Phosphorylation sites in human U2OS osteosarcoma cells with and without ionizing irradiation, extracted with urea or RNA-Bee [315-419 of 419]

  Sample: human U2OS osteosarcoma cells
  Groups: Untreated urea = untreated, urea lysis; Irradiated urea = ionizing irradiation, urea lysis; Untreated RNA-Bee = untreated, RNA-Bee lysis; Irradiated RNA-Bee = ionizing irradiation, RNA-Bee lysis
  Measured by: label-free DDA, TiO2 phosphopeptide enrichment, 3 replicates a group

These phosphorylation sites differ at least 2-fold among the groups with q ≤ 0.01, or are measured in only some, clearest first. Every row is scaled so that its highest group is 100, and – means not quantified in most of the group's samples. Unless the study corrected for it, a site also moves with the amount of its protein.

| gene | site | accession | protein name | Untreated urea | Irradiated urea | Untreated RNA-Bee | Irradiated RNA-Bee |
| --- | --- | --- | --- | --- | --- | --- | --- |
| ZC3H11A | T321 | O75152 | Zinc finger CCCH domain-containing protein 11A | 82 | 47 | 100 | 61 |
| LARP1 | S824 | Q6PKG0 | La-related protein 1 | 55 | 36 | 66 | 100 |
| MEF2D | S231 | Q14814 | Myocyte-specific enhancer factor 2D | 100 | 38 | 86 | 51 |
| MLLT1 | S359 and/or S361 | Q03111 | Protein ENL | 73 | 100 | 37 | 54 |
| CCNH | S322 | P51946 | Cyclin-H | 38 | 64 | 40 | 100 |
| ELFN2 | S619 | Q5R3F8 | Protein phosphatase 1 regulatory subunit 29 | 90 | 100 | 37 | 42 |
| PHF14 | T287 | O94880 | PHD finger protein 14 | 100 | 71 | 76 | 44 |
| GTF3C1 | S1868 | Q12789 | General transcription factor 3C polypeptide 1 | 47 | 64 | 46 | 100 |
| RBM14 | S523 | Q96PK6 | RNA-binding protein 14 | 42 | 40 | – | 100 |
| ALYREF | S239 | Q86V81 | THO complex subunit 4 | 38 | 80 | 48 | 100 |
| SRRM2 | S2030 | Q9UQ35 | Serine/arginine repetitive matrix protein 2 | 86 | 100 | 46 | 55 |
| WASHC2A | S1075 | Q641Q2 | WASH complex subunit 2A | 85 | 46 | 86 | 100 |
| POLA1 | S186 | P09884 | DNA polymerase alpha catalytic subunit | 48 | 100 | 55 | 99 |
| PCM1 | S866 and/or S869 and/or S872 | Q15154 | Pericentriolar material 1 protein | 79 | 100 | 45 | 39 |
| DBI | S2 | P07108 | Acyl-CoA-binding protein | – | 82 | 35 | 100 |
| SRRM2 | S1188 | Q9UQ35 | Serine/arginine repetitive matrix protein 2 | 100 | 73 | 53 | 45 |
| LASP1 | T104 | Q14847 | LIM and SH3 domain protein 1 | 100 | 45 | 95 | 59 |
| CA13 | S5 | Q8N1Q1 | Carbonic anhydrase 13 | 49 | 38 | 86 | 100 |
| GTF3C1 | S1865 | Q12789 | General transcription factor 3C polypeptide 1 | 47 | 54 | 42 | 100 |
| PTOV1 | S36 | Q86YD1 | Prostate tumor-overexpressed gene 1 protein | 49 | 37 | 63 | 100 |
| SH2D5 | S197 | Q6ZV89 | SH2 domain-containing protein 5 | 38 | 46 | 100 | 87 |
| ARFGAP2 | S146 | Q8N6H7 | ADP-ribosylation factor GTPase-activating protein 2 | 63 | 42 | 86 | 100 |
| SRRM2 | S1318 | Q9UQ35 | Serine/arginine repetitive matrix protein 2 | 100 | 85 | 37 | 46 |
| JUN | S63 | P05412 | Transcription factor Jun | 100 | 50 | 83 | 58 |
| RHPN2 | S642 | Q8IUC4 | Rhophilin-2 | 39 | 47 | 85 | 100 |
| PRRC2C | T2673 | Q9Y520 | Protein PRRC2C | 90 | 43 | 100 | 57 |
| TP53BP1 | S580 | Q12888 | TP53-binding protein 1 | 45 | 100 | 47 | 91 |
| PRPF3 | S619 | O43395 | U4/U6 small nuclear ribonucleoprotein Prp3 | 48 | 43 | 69 | 100 |
| FXR1 | S420 and/or S423 | P51114 | RNA-binding protein FXR1 | 65 | 38 | 78 | 100 |
| BAIAP2L1 | S331 | Q9UHR4 | BAR/IMD domain-containing adapter protein 2-like 1 | 48 | 45 | 93 | 100 |
| MDC1 | T455 | Q14676 | Mediator of DNA damage checkpoint protein 1 | 100 | 67 | 95 | 50 |
| CHAMP1 | S405 | Q96JM3 | Chromosome alignment-maintaining phosphoprotein 1 | 54 | 40 | 77 | 100 |
| PHF8 | S880 | Q9UPP1 | Histone lysine demethylase PHF8 | 61 | 39 | 89 | 100 |
| SLC30A1 | S468 | Q9Y6M5 | Proton-coupled zinc antiporter SLC30A1 | – | 44 | 88 | 100 |
| TERF2 | S365 | Q15554 | Telomeric repeat-binding factor 2 | 46 | 48 | 100 | 83 |
| ATAD2 | S342 | Q6PL18 | ATPase family AAA domain-containing protein 2 | 100 | 73 | 50 | 43 |
| PNISR | S211 | Q8TF01 | Arginine/serine-rich protein PNISR | 98 | 100 | 43 | 54 |
| SRRM2 | T2104 | Q9UQ35 | Serine/arginine repetitive matrix protein 2 | 84 | 100 | 46 | 50 |
| SP100 | S157 | P23497 | Nuclear autoantigen Sp-100 | 39 | 100 | 47 | 84 |
| BCL7C | S97 | Q8WUZ0 | B-cell CLL/lymphoma 7 protein family member C | – | 41 | 100 | 42 |
| ATAD5 | S1244 | Q96QE3 | ATPase family AAA domain-containing protein 5 | 44 | – | 100 | 83 |
| ERF | S187 and/or S190 | P50548 | ETS domain-containing transcription factor ERF | 51 | 100 | 42 | 68 |
| SRRM2 | T1003 | Q9UQ35 | Serine/arginine repetitive matrix protein 2 | 93 | 100 | 49 | 48 |
| SLAIN2 | S147 | Q9P270 | SLAIN motif-containing protein 2 | 83 | 40 | 100 | 67 |
| NSRP1 | T275 | Q9H0G5 | Nuclear speckle splicing regulatory protein 1 | 72 | 43 | 100 | 61 |
| DYNC1H1 | S4368 | Q14204 | Cytoplasmic dynein 1 heavy chain 1 | 54 | 46 | 59 | 100 |
| SCAF11 | S802 | Q99590 | Protein SCAF11 | 59 | 44 | 72 | 100 |
| ZFC3H1 | S352 | O60293 | Zinc finger C3H1 domain-containing protein | 43 | 85 | 45 | 100 |
| SF3A3 | S365 and/or S367 | Q12874 | Splicing factor 3A subunit 3 | 71 | 100 | 47 | 40 |
| VAPB | S158 | O95292 | Vesicle-associated membrane protein-associated protein B/C | 57 | 100 | 50 | 84 |
| PLK1 | T214 | P53350 | Serine/threonine-protein kinase PLK1 | 76 | 45 | 100 | 57 |
| NCAPH | T49 | Q15003 | Condensin complex subunit 2 | 100 | 46 | 74 | 44 |
| AHNAK | S93 | Q09666 | Neuroblast differentiation-associated protein AHNAK | 54 | 44 | 66 | 100 |
| NCBP1 | S22 | Q09161 | Nuclear cap-binding protein subunit 1 | 43 | 100 | 61 | 94 |
| SRRM2 | S1497 and/or S1499 | Q9UQ35 | Serine/arginine repetitive matrix protein 2 | 100 | 86 | 59 | 42 |
| EIF5B | S190 | O60841 | Eukaryotic translation initiation factor 5B | 71 | 100 | 52 | 45 |
| KIAA0930 | S362 | Q6ICG6 | Uncharacterized protein KIAA0930 | 51 | 47 | 78 | 100 |
| DPF2 | T248 | Q92785 | Zinc finger protein ubi-d4 | 49 | 44 | 100 | 85 |
| TP53BP1 | S294 | Q12888 | TP53-binding protein 1 | 100 | 47 | 68 | 40 |
| ZFAND3 | S122 | Q9H8U3 | AN1-type zinc finger protein 3 | 42 | 51 | – | 100 |
| SSRP1 | S657 | Q08945 | FACT complex subunit SSRP1 | 75 | 100 | 42 | 86 |
| SCAF11 | S796 | Q99590 | Protein SCAF11 | 65 | 46 | 68 | 100 |
| SRRM2 | S1502 | Q9UQ35 | Serine/arginine repetitive matrix protein 2 | 84 | 100 | 47 | 50 |
| SRRM2 | S1014 | Q9UQ35 | Serine/arginine repetitive matrix protein 2 | 77 | 100 | 41 | 41 |
| CDCA3 | S68 | Q99618 | Cell division cycle-associated protein 3 | 58 | 47 | 100 | 95 |
| SRRM2 | S2102 | Q9UQ35 | Serine/arginine repetitive matrix protein 2 | 93 | 100 | 44 | 49 |
| H1-2 | S2 | P16403 | Histone H1.2 | 47 | 84 | 44 | 100 |
| NOB1 | S184 | Q9ULX3 | RNA-binding protein NOB1 | 65 | 45 | 63 | 100 |
| HSPB1 | S15 | P04792 | Heat shock protein beta-1 | 46 | 51 | 55 | 100 |
| PALB2 | S781 | Q86YC2 | Partner and localizer of BRCA2 | 74 | 55 | 100 | 49 |
| MCM3AP | S538 | O60318 | Germinal-center associated nuclear protein | 100 | 42 | 95 | 53 |
| NUCKS1 | T202 | Q9H1E3 | Nuclear ubiquitous casein and cyclin-dependent kinase substrate 1 | 100 | 95 | 48 | 43 |
| SRRM2 | S2100 | Q9UQ35 | Serine/arginine repetitive matrix protein 2 | 84 | 100 | 46 | 53 |
| IRS4 | S1091 | O14654 | Insulin receptor substrate 4 | 45 | 62 | 93 | 100 |
| MPZL1 | S210 | O95297 | Myelin protein zero-like protein 1 | 100 | 53 | 85 | 48 |
| CDK1 | T161 | P06493 | Cyclin-dependent kinase 1 | 60 | 47 | 88 | 100 |
| ARFGAP1 | S361 | Q8N6T3 | ADP-ribosylation factor GTPase-activating protein 1 | 53 | 43 | 69 | 100 |
| RPS6KB1 | S447 | P23443 | Ribosomal protein S6 kinase beta-1 | 68 | 44 | 78 | 100 |
| ERICH1 | S238 | Q86X53 | Glutamate-rich protein 1 | 88 | 100 | 43 | 53 |
| EIF4B | S406 | P23588 | Eukaryotic translation initiation factor 4B | 55 | 48 | 67 | 100 |
| MYC | S21 | P01106 | Myc proto-oncogene protein | 100 | 59 | 89 | 49 |
| IRS4 | S427 | O14654 | Insulin receptor substrate 4 | 44 | 82 | 96 | 100 |
| OSTM1 | T324 | Q86WC4 | Osteopetrosis-associated transmembrane protein 1 | 93 | 100 | – | 47 |
| RAD9A | S277 | Q99638 | Cell cycle checkpoint control protein RAD9A | 100 | 62 | 78 | 44 |
| TCOF1 | S381 | Q13428 | Treacle protein | 100 | 92 | 47 | 48 |
| RALGAPA2 | S696 | Q2PPJ7 | Ral GTPase-activating protein subunit alpha-2 | 55 | 44 | 77 | 100 |
| C1orf174 | S189 | Q8IYL3 | UPF0688 protein C1orf174 | 100 | 45 | 95 | 75 |
| ATAD5 | S356 | Q96QE3 | ATPase family AAA domain-containing protein 5 | 49 | 55 | 100 | 99 |
| CCDC85C | S258 | A6NKD9 | Coiled-coil domain-containing protein 85C | 51 | 49 | 63 | 100 |
| HUWE1 | S2372 | Q7Z6Z7 | E3 ubiquitin-protein ligase HUWE1 | 50 | 100 | 45 | 91 |
| RELL1 | T261 | Q8IUW5 | RELT-like protein 1 | 59 | 50 | 100 | 67 |
| ECE1 | S36 | P42892 | Endothelin-converting enzyme 1 | 71 | 100 | 47 | – |
| CD2AP | S458 | Q9Y5K6 | CD2-associated protein | 48 | 100 | 70 | 59 |
| AHNAK | S135 | Q09666 | Neuroblast differentiation-associated protein AHNAK | 46 | 89 | 57 | 100 |
| MPRIP | S1016 | Q6WCQ1 | Myosin phosphatase Rho-interacting protein | 62 | 49 | 66 | 100 |
| SRRM2 | S2121 | Q9UQ35 | Serine/arginine repetitive matrix protein 2 | 77 | 100 | 55 | 49 |
| SUGP1 | S485 | Q8IWZ8 | SURP and G-patch domain-containing protein 1 | 62 | 50 | 86 | 100 |
| PRKCA | S226 | P17252 | Protein kinase C alpha type | 73 | 47 | 81 | 100 |
| YTHDF2 | S39 | Q9Y5A9 | YTH domain-containing family protein 2 | 100 | 62 | 78 | 50 |
| NES | S905 | P48681 | Nestin | 77 | 50 | 100 | 87 |
| ILF3 | S62 | Q12906 | Interleukin enhancer-binding factor 3 | 63 | 49 | 84 | 100 |
| TMEM230 | S24 | Q96A57 | Transmembrane protein 230 | 73 | 100 | 50 | 81 |
| OCIAD1 | S108 | Q9NX40 | OCIA domain-containing protein 1 | 100 | 50 | 77 | 49 |
| UBR5 | S2486 | O95071 | E3 ubiquitin-protein ligase UBR5 | 76 | 100 | 49 | 80 |
| TNKS1BP1 | S836 | Q9C0C2 | 182 kDa tankyrase-1-binding protein | 54 | 50 | 52 | 100 |